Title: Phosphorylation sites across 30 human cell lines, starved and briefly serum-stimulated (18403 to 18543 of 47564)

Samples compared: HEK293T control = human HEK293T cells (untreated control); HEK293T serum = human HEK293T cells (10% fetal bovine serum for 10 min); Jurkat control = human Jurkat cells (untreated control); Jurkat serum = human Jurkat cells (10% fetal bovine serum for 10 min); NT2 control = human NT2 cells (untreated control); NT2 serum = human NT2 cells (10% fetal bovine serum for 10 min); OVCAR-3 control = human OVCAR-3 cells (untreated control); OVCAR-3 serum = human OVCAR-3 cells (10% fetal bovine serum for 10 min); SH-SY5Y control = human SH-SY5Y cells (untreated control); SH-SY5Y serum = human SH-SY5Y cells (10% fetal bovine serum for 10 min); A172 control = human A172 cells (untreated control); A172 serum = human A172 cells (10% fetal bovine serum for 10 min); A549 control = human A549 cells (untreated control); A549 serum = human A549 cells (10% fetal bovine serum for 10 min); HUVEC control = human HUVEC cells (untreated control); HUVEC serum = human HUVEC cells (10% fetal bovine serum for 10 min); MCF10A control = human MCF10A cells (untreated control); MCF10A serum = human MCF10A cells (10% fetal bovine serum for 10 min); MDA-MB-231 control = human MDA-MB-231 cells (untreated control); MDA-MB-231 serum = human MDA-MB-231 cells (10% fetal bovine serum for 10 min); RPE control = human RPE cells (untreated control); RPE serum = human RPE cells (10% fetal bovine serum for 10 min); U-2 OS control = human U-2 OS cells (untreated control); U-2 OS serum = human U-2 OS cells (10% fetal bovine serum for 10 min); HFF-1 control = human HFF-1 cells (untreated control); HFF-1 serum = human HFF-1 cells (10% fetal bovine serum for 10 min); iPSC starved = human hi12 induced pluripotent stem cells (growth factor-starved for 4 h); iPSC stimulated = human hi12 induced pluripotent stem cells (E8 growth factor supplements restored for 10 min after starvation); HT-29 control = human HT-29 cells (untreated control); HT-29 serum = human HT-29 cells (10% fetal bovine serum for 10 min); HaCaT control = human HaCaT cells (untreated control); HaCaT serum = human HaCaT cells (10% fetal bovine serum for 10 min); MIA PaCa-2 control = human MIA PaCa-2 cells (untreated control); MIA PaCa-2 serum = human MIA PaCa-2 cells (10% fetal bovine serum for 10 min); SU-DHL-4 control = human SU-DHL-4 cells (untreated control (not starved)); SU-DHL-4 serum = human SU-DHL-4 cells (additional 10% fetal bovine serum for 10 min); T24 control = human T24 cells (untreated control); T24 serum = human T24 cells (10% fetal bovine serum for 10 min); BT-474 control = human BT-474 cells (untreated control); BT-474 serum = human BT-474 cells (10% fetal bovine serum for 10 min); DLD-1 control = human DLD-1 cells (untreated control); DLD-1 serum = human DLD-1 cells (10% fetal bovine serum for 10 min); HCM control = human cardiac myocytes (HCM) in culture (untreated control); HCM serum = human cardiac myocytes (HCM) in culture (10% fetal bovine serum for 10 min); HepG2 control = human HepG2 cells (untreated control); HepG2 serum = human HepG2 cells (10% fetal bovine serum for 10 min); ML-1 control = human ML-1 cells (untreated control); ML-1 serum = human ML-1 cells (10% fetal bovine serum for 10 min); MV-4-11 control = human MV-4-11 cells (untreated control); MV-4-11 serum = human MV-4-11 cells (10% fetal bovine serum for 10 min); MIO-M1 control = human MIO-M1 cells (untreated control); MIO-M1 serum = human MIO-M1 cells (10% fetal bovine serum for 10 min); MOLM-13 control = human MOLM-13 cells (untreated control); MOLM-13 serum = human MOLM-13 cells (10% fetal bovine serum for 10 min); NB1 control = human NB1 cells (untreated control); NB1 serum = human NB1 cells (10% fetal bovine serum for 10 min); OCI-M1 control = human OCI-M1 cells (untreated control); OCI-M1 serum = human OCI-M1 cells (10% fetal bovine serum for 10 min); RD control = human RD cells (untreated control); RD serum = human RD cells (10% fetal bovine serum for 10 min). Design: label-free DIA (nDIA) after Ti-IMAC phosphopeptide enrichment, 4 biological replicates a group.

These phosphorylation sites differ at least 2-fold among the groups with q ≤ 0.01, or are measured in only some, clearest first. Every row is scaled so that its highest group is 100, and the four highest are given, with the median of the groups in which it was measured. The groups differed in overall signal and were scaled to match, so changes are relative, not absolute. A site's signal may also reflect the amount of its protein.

symbol	residue	accession	levels
CHAF1A	S203	Q13111	MOLM-13 control (100), MOLM-13 serum (92), MV-4-11 control (76), MV-4-11 serum (74), median of 38 (22)
TP53BP1	S894	Q12888	T24 serum (100), HaCaT serum (50), HCM serum (45), MIO-M1 serum (29), median of 40 (6)
TANC1	S313	Q9C0D5	ML-1 control (100), ML-1 serum (98), RD serum (90), RD control (82), median of 28 (18)
THAP4	S163	Q8WY91	iPSC starved (100), RD control (54), MIA PaCa-2 control (52), RD serum (44), median of 14 (35)
PTPN14	S839	Q15678	iPSC stimulated (100), NT2 serum (86), iPSC starved (31), MDA-MB-231 serum (24), median of 28 (4)
ELF1	S168	P32519	SU-DHL-4 control (100), SU-DHL-4 serum (97), MV-4-11 control (70), MV-4-11 serum (67), median of 60 (8)
RAB2A	Y3	P61019	MOLM-13 control (100), MOLM-13 serum (87), SH-SY5Y control (40), SH-SY5Y serum (33), median of 26 (17)
MYBL2	T405	P10244	NB1 control (100), HEK293T control (98), OCI-M1 control (89), NB1 serum (88), median of 34 (35)
CDKL5	Y686	O76039	HUVEC control (100), HFF-1 control (88), HCM serum (87), MIO-M1 serum (76), median of 28 (23)
BCL9L	S991	Q86UU0	iPSC starved (100), BT-474 control (94), MDA-MB-231 control (91), MDA-MB-231 serum (73), median of 6 (73)
SATB1	S633	Q01826	Jurkat control (100), Jurkat serum (60), MOLM-13 control (31), MOLM-13 serum (23), median of 12 (8)
RESF1	S868	Q9HCM1	NT2 control (100), MV-4-11 serum (93), NT2 serum (93), MV-4-11 control (91), median of 58 (35)
TMX1	S270	Q9H3N1	U-2 OS serum (100), HCM serum (88), MDA-MB-231 serum (76), T24 serum (76), median of 60 (20)
ALMS1	Y2913	Q8TCU4	Jurkat serum (100), Jurkat control (70), SU-DHL-4 control (57), SU-DHL-4 serum (31), median of 32 (6)
DVL1	T674	O14640	RPE control (100), HFF-1 control (94), HFF-1 serum (42), MIO-M1 control (40), median of 40 (16)
POLR1F	T322	Q3B726	SU-DHL-4 serum (100), SU-DHL-4 control (84), OCI-M1 control (72), BT-474 control (68), median of 52 (12)
TJP1	S1366	Q07157	HFF-1 serum (100), HCM serum (59), HFF-1 control (56), HT-29 serum (48), median of 50 (20)
SPICE1	S760	Q8N0Z3	HT-29 control (100), HT-29 serum (87), A172 control (75), HUVEC control (73), median of 60 (47)
SYTL2	S301	Q9HCH5	DLD-1 serum (100), DLD-1 control (43), BT-474 serum (34), MCF10A serum (30), median of 22 (8)
CHD4	S1602	Q14839	Jurkat serum (100), HepG2 control (98), HepG2 serum (97), Jurkat control (89), median of 60 (56)
FAM13B	S501	Q9NYF5	Jurkat serum (100), Jurkat control (74), U-2 OS serum (63), OVCAR-3 serum (41), median of 32 (15)
DNAJB2	S87	P25686	U-2 OS serum (100), U-2 OS control (66), HFF-1 serum (53), HCM serum (49), median of 38 (12)
WDR81	S1272	Q562E7	MV-4-11 serum (100), MV-4-11 control (90), SU-DHL-4 control (74), SU-DHL-4 serum (56), median of 44 (16)
SNRNP200	S2002	O75643	MOLM-13 serum (100), MOLM-13 control (79), SU-DHL-4 serum (72), RD serum (71), median of 24 (9)
AFDN	T1232	P55196	HepG2 serum (100), HepG2 control (97), MCF10A serum (91), MCF10A control (81), median of 52 (31)
MAP3K1	S275	Q13233	SU-DHL-4 serum (100), SU-DHL-4 control (91), DLD-1 control (84), SH-SY5Y control (83), median of 52 (34)
AURKB	S7	Q96GD4	iPSC starved (100), BT-474 serum (98), SH-SY5Y serum (98), HEK293T serum (94), median of 30 (47)
COBL	S741	O75128	BT-474 serum (100), iPSC stimulated (53), RD serum (47), DLD-1 serum (45), median of 16 (8)
PITX3	S52	O75364	RD control (100), RD serum (97), HEK293T control (1), HEK293T serum (1), median of 8 (1)
NUP210	Y1855	Q8TEM1	MV-4-11 serum (100), BT-474 control (73), DLD-1 control (51), Jurkat control (49), median of 32 (15)
RPS4X	S204	P62701	HT-29 control (100), HT-29 serum (72), MOLM-13 serum (43), MOLM-13 control (40), median of 20 (10)
EPB41L2	S39	O43491	SU-DHL-4 serum (100), T24 serum (63), OVCAR-3 serum (41), SU-DHL-4 control (39), median of 14 (14)
ARHGEF16	S129	Q5VV41	BT-474 control (100), DLD-1 control (81), DLD-1 serum (46), HepG2 serum (34), median of 22 (7)
RAD21	S454	O60216	BT-474 serum (100), BT-474 control (81), SH-SY5Y control (63), RD serum (55), median of 38 (20)
CENPC	S96	Q03188	BT-474 serum (100), BT-474 control (97), OCI-M1 serum (85), OCI-M1 control (80), median of 58 (31)
CLUH	S664	O75153	MIA PaCa-2 control (100), Jurkat control (93), MIA PaCa-2 serum (84), Jurkat serum (39), median of 36 (12)
RPL26	S12	P61254	MOLM-13 serum (100), MOLM-13 control (97), MV-4-11 serum (65), MV-4-11 control (56), median of 56 (15)
DIP2B	S9	Q9P265	BT-474 serum (100), BT-474 control (93), OVCAR-3 control (93), HaCaT control (92), median of 58 (23)
AHNAK2	S2800	Q8IVF2	HCM control (100), HCM serum (31), HaCaT control (22), RPE control (15), median of 26 (5)
ACTB	Y294	P60709	SU-DHL-4 control (100), SU-DHL-4 serum (90), MV-4-11 serum (16), MV-4-11 control (15), median of 14 (11)
CLASP2	S364	O75122	SH-SY5Y control (100), SH-SY5Y serum (69), T24 control (58), RD control (56), median of 20 (18)
SALL1	S1119	Q9NSC2	NT2 control (100), NT2 serum (92), iPSC stimulated (90), iPSC starved (90), median of 22 (18)
GAGE2B	T39	Q13066	U-2 OS serum (100), RD serum (57), U-2 OS control (52), RD control (31), median of 10 (13)
PALLD	S684	Q8WX93	OVCAR-3 control (100), ML-1 control (93), MIO-M1 control (85), HFF-1 control (79), median of 30 (12)
ADGRA2	S1294	Q96PE1	HFF-1 serum (100), HFF-1 control (72), HUVEC control (11), HCM serum (11), median of 12 (5)
NRBP1	S2	Q9UHY1	HFF-1 control (100), NT2 control (82), HaCaT control (75), HT-29 serum (74), median of 60 (34)
TNS1	Y1508	Q9HBL0	HFF-1 serum (100), RPE serum (68), HFF-1 control (65), RPE control (56), median of 16 (11)
DMXL1	S1830	Q9Y485	SU-DHL-4 control (100), HCM control (95), MCF10A control (88), SU-DHL-4 serum (70), median of 52 (14)
RAB11FIP5	T438	Q9BXF6	MDA-MB-231 control (100), HCM control (83), MIO-M1 control (64), MDA-MB-231 serum (62), median of 18 (18)
PFKFB3	S461	Q16875	A549 serum (100), ML-1 serum (68), MIA PaCa-2 serum (63), HaCaT serum (62), median of 58 (20)
BASP1	S205	P80723	HFF-1 serum (100), HFF-1 control (81), HCM serum (50), SU-DHL-4 control (44), median of 30 (18)
HSPA4	T230	P34932	OCI-M1 serum (100), OCI-M1 control (95), MV-4-11 control (28), MV-4-11 serum (24), median of 12 (12)
SMG1	T3550	Q96Q15	HepG2 control (100), HepG2 serum (99), HCM serum (88), HUVEC serum (82), median of 60 (29)
PLCB3	S934	Q01970	iPSC starved (100), iPSC stimulated (95), HaCaT control (83), HaCaT serum (80), median of 34 (15)
MYOF	S193	Q9NZM1	HCM control (100), RPE control (96), HFF-1 control (81), ML-1 control (69), median of 20 (36)
ALMS1	S2632	Q8TCU4	MV-4-11 serum (100), MV-4-11 control (91), HEK293T control (89), HEK293T serum (86), median of 34 (24)
PCM1	S866	Q15154	OCI-M1 control (100), MOLM-13 serum (63), MV-4-11 serum (47), Jurkat control (44), median of 34 (15)
FARSA	S43	Q9Y285	MIA PaCa-2 serum (100), MIA PaCa-2 control (87), Jurkat serum (<1), Jurkat control (<1), median of 8 (<1)
PPP4R3A	S768	Q6IN85	NT2 control (100), HepG2 serum (95), HepG2 control (92), NB1 serum (91), median of 38 (50)
GLI3	S445	P10071	MCF10A control (100), HFF-1 control (80), HFF-1 serum (76), RD control (74), median of 38 (15)
MAPT	T492	P10636	NB1 serum (100), NB1 control (82), BT-474 serum (5), BT-474 control (5), median of 12 (3)
TRIP12	S1113	Q14669	RD serum (100), RD control (87), A172 serum (82), Jurkat serum (80), median of 60 (16)
PPFIA1	S693	Q13136	OCI-M1 control (100), OCI-M1 serum (90), DLD-1 control (72), DLD-1 serum (68), median of 60 (26)
NUP85	S617	Q9BW27	U-2 OS serum (100), U-2 OS control (78), NT2 serum (70), Jurkat control (58), median of 22 (27)
CIC	T2200	Q96RK0	RPE control (100), U-2 OS serum (54), RPE serum (52), A172 control (42), median of 44 (12)
BCL9L	S1454	Q86UU0	HFF-1 serum (100), HUVEC serum (73), iPSC stimulated (71), HFF-1 control (70), median of 22 (43)
CLASRP	S294	Q8N2M8	MIA PaCa-2 control (100), MIA PaCa-2 serum (98), SU-DHL-4 control (74), Jurkat serum (73), median of 60 (24)
NHSL1	S639	Q5SYE7	HUVEC control (100), OVCAR-3 control (100), HUVEC serum (94), OVCAR-3 serum (69), median of 34 (12)
BLTP2	S401	Q14667	OCI-M1 serum (100), U-2 OS serum (75), MV-4-11 serum (47), MIA PaCa-2 control (46), median of 36 (21)
APC	S117	P25054	U-2 OS control (100), T24 control (70), RD control (70), A549 control (60), median of 34 (15)
MAP7	T231	Q14244	A549 serum (100), HT-29 control (86), A549 control (82), DLD-1 serum (80), median of 18 (51)
WDR44	S262	Q5JSH3	HFF-1 serum (100), HCM serum (74), MIO-M1 serum (72), RPE serum (65), median of 60 (19)
MICALL1	S563	Q8N3F8	MCF10A control (100), HaCaT control (78), HFF-1 control (60), A172 control (45), median of 16 (9)
RHBDF2	S166	Q6PJF5	HaCaT control (100), A172 control (85), RPE control (74), HUVEC control (55), median of 28 (11)
ZSWIM8	S1130	A7E2V4	HFF-1 control (100), RPE control (96), SH-SY5Y control (80), SH-SY5Y serum (77), median of 60 (37)
NR1H3	S198	Q13133	HT-29 control (100), HT-29 serum (94), HepG2 control (68), HepG2 serum (51), median of 20 (15)
MARK4	S543	Q96L34	NT2 control (100), NT2 serum (91), HEK293T control (79), HUVEC control (70), median of 38 (35)
INPP5D	T1136	Q92835	OCI-M1 serum (100), OCI-M1 control (82), MV-4-11 serum (46), MV-4-11 control (42), median of 12 (14)
SNX29	S372	Q8TEQ0	MIO-M1 control (100), MIO-M1 serum (95), SU-DHL-4 control (69), SU-DHL-4 serum (63), median of 60 (14)
FCHO1	S570	O14526	MV-4-11 control (100), MV-4-11 serum (81), SU-DHL-4 control (75), MOLM-13 control (62), median of 14 (8)
SRGAP3	S919	O43295	MCF10A control (100), MCF10A serum (63), OVCAR-3 serum (8), OVCAR-3 control (7), median of 20 (2)
ADD1	S431	P35611	iPSC stimulated (100), iPSC starved (92), NB1 control (80), RD serum (77), median of 58 (36)
LRRFIP2	S309	Q9Y608	HFF-1 control (100), HaCaT serum (69), HFF-1 serum (58), MIO-M1 control (56), median of 52 (7)
ZFYVE19	S463	Q96K21	T24 control (100), T24 serum (75), HT-29 control (62), HT-29 serum (60), median of 60 (17)
TCF4	S198	P15884	SH-SY5Y serum (100), OCI-M1 control (70), OCI-M1 serum (68), SH-SY5Y control (61), median of 16 (12)
TCP1	S240	P17987	DLD-1 control (100), HepG2 serum (96), HepG2 control (95), DLD-1 serum (70), median of 30 (22)
SMARCAL1	S123	Q9NZC9	Jurkat control (100), Jurkat serum (98), A172 control (68), A172 serum (50), median of 58 (24)
ARHGEF17	S420	Q96PE2	HFF-1 serum (100), HFF-1 control (84), HCM serum (52), A172 serum (49), median of 50 (13)
MARVELD2	S116 and/or S120	Q8N4S9	BT-474 serum (100), HaCaT control (92), HaCaT serum (79), MCF10A serum (76), median of 36 (28)
SETX	S2612	Q7Z333	HaCaT control (100), SU-DHL-4 serum (88), SU-DHL-4 control (66), BT-474 control (33), median of 30 (11)
PABPC1	T71	P11940	OCI-M1 serum (100), OCI-M1 control (85), MOLM-13 serum (64), iPSC starved (64), median of 16 (31)
UBXN2B	S235	Q14CS0	MOLM-13 serum (100), MOLM-13 control (100), OCI-M1 serum (52), MCF10A serum (51), median of 18 (23)
MED14	S1144	O60244	MCF10A control (100), MCF10A serum (88), MV-4-11 serum (80), MV-4-11 control (75), median of 60 (26)
HIBCH	S258	Q6NVY1	HepG2 serum (100), HepG2 control (93), A549 control (54), MDA-MB-231 control (35), median of 22 (7)
PPARGC1B	S638	Q86YN6	HaCaT control (100), Jurkat serum (87), Jurkat control (82), MOLM-13 serum (60), median of 12 (12)
METTL26	S149	Q96S19	HUVEC serum (100), HUVEC control (98), MV-4-11 serum (45), HFF-1 control (41), median of 10 (36)
PARD3	S827	Q8TEW0	NT2 control (100), SH-SY5Y control (86), OVCAR-3 serum (72), OVCAR-3 control (68), median of 24 (24)
PHOX2A	S208	O14813	SH-SY5Y control (100), NB1 control (73), NB1 serum (71), SH-SY5Y serum (70), median of 6 (70)
RAB40C	S252	Q96S21	A549 control (100), HCM control (77), T24 control (65), A549 serum (50), median of 42 (15)
DCAF10	S89	Q5QP82	SH-SY5Y serum (100), SH-SY5Y control (84), Jurkat control (23), OVCAR-3 control (20), median of 32 (8)
TP53BP1	S222	Q12888	U-2 OS control (100), U-2 OS serum (95), OVCAR-3 serum (75), OVCAR-3 control (53), median of 54 (13)
PIK3C2A	S338	O00443	HUVEC serum (100), HCM serum (92), HaCaT serum (83), SH-SY5Y serum (81), median of 50 (43)
SFSWAP	S893	Q12872	Jurkat serum (100), Jurkat control (92), iPSC starved (89), iPSC stimulated (78), median of 48 (29)
FHOD3	S763	Q2V2M9	MCF10A control (100), MCF10A serum (83), HFF-1 control (19), ML-1 control (19), median of 18 (16)
TIMELESS	S1121	Q9UNS1	HEK293T control (100), NT2 control (42), SH-SY5Y control (41), SU-DHL-4 serum (35), median of 20 (18)
CCNY	S336	Q8ND76	HUVEC control (100), HUVEC serum (98), RPE control (95), RPE serum (65), median of 56 (12)
RBMX	S307	P38159	SH-SY5Y control (100), HEK293T control (17), HEK293T serum (14), SH-SY5Y serum (10), median of 10 (2)
RELCH	S244	Q9P260	HaCaT control (100), HaCaT serum (82), MIA PaCa-2 serum (47), MIA PaCa-2 control (39), median of 30 (20)
BUB3	S211	O43684	HUVEC control (100), HUVEC serum (94), RPE serum (83), OCI-M1 control (62), median of 60 (26)
CARHSP1	T23	Q9Y2V2	iPSC starved (100), iPSC stimulated (86), T24 control (49), SH-SY5Y control (49), median of 58 (17)
PTAFR	S339	P25105	SU-DHL-4 control (100), SU-DHL-4 serum (95), MCF10A serum (72), MCF10A control (26), median of 14 (15)
MAPKBP1	S1246	O60336	HFF-1 serum (100), HFF-1 control (52), SU-DHL-4 serum (30), HaCaT serum (25), median of 26 (8)
MLPH	S574	Q9BV36	A549 control (100), A549 serum (93), MDA-MB-231 serum (81), BT-474 control (76), median of 18 (13)
NFATC1	S359	O95644	U-2 OS serum (100), OCI-M1 serum (82), OCI-M1 control (62), MOLM-13 serum (58), median of 26 (11)
STX8	S96	Q9UNK0	HCM control (100), HCM serum (64), HFF-1 serum (11), HFF-1 control (10), median of 8 (3)
JCAD	S1340	Q9P266	HUVEC serum (100), HUVEC control (74), NT2 serum (17), HFF-1 control (17), median of 14 (4)
ACTA2	S54	P62736	SU-DHL-4 serum (100), SU-DHL-4 control (100), HFF-1 control (99), HFF-1 serum (88), median of 60 (28)
PLEKHG1	S497	Q9ULL1	OVCAR-3 control (100), OVCAR-3 serum (75), HaCaT control (44), SU-DHL-4 control (32), median of 18 (11)
EIF3B	S372	P55884	SU-DHL-4 control (100), MCF10A control (85), SU-DHL-4 serum (74), ML-1 control (53), median of 32 (9)
LARP1	S766	Q6PKG0	A172 serum (100), A172 control (91), MIO-M1 serum (84), HCM serum (77), median of 60 (34)
ITGB4	T1487	P16144	MCF10A control (100), MCF10A serum (84), HaCaT serum (55), DLD-1 control (53), median of 26 (28)
MTMR3	S909	Q13615	U-2 OS serum (100), HFF-1 serum (96), T24 serum (48), HCM serum (41), median of 28 (6)
SETD2	Y1843	Q9BYW2	MV-4-11 control (100), MV-4-11 serum (95), HEK293T serum (84), MOLM-13 control (70), median of 44 (27)
TIAM2	T1038	Q8IVF5	SH-SY5Y control (100), iPSC starved (83), A172 control (74), SH-SY5Y serum (71), median of 24 (10)
IGF2BP1	S314	Q9NZI8	HepG2 serum (100), HepG2 control (86), NT2 serum (49), NT2 control (46), median of 16 (28)
ADD3	T59	Q9UEY8	HCM serum (100), ML-1 serum (78), HCM control (55), HFF-1 serum (53), median of 18 (11)
PAXIP1	T267	Q6ZW49	MIA PaCa-2 serum (100), MIA PaCa-2 control (96), BT-474 control (79), RD serum (74), median of 48 (25)
PCDH7	S989	O60245	RD serum (100), RD control (95), RPE control (46), RPE serum (38), median of 32 (14)
GNG5	S2	P63218	OCI-M1 control (100), NT2 control (90), HepG2 control (72), OCI-M1 serum (69), median of 30 (17)
PKP4	S221	Q99569	HT-29 control (100), HT-29 serum (94), HFF-1 control (51), RPE control (51), median of 52 (16)
BCAR3	S290	O75815	MIA PaCa-2 serum (100), MIO-M1 serum (94), T24 control (84), MIA PaCa-2 control (82), median of 44 (30)
NAP1L1	T62	P55209	A172 serum (100), A172 control (84), RPE control (73), RPE serum (62), median of 60 (30)
NCOA3	S569	Q9Y6Q9	MCF10A control (100), A549 control (82), MCF10A serum (69), A549 serum (69), median of 46 (28)
RECQL4	S185	O94761	HEK293T control (100), HT-29 control (98), BT-474 control (87), HCM control (63), median of 34 (14)
EIF4A3	S12	P38919	NT2 control (100), OCI-M1 control (86), NT2 serum (77), MDA-MB-231 serum (76), median of 60 (46)
PPIP5K1	S1073	Q6PFW1	NB1 serum (100), NB1 control (86), MCF10A control (71), ML-1 control (70), median of 20 (26)
CEP89	S153	Q96ST8	A172 control (100), A172 serum (79), MV-4-11 serum (78), SU-DHL-4 serum (78), median of 42 (31)
PRICKLE3	S381	O43900	ML-1 control (100), ML-1 serum (96), HEK293T control (58), HEK293T serum (51), median of 48 (14)
ARID2	S1391	Q68CP9	SH-SY5Y control (100), HepG2 serum (99), U-2 OS serum (95), U-2 OS control (92), median of 58 (41)
MED26	T504	O95402	HUVEC serum (100), MCF10A serum (95), RD serum (75), iPSC stimulated (67), median of 46 (18)
PITPNM1	S664	O00562	HaCaT serum (100), MCF10A control (96), MCF10A serum (82), MDA-MB-231 serum (51), median of 10 (50)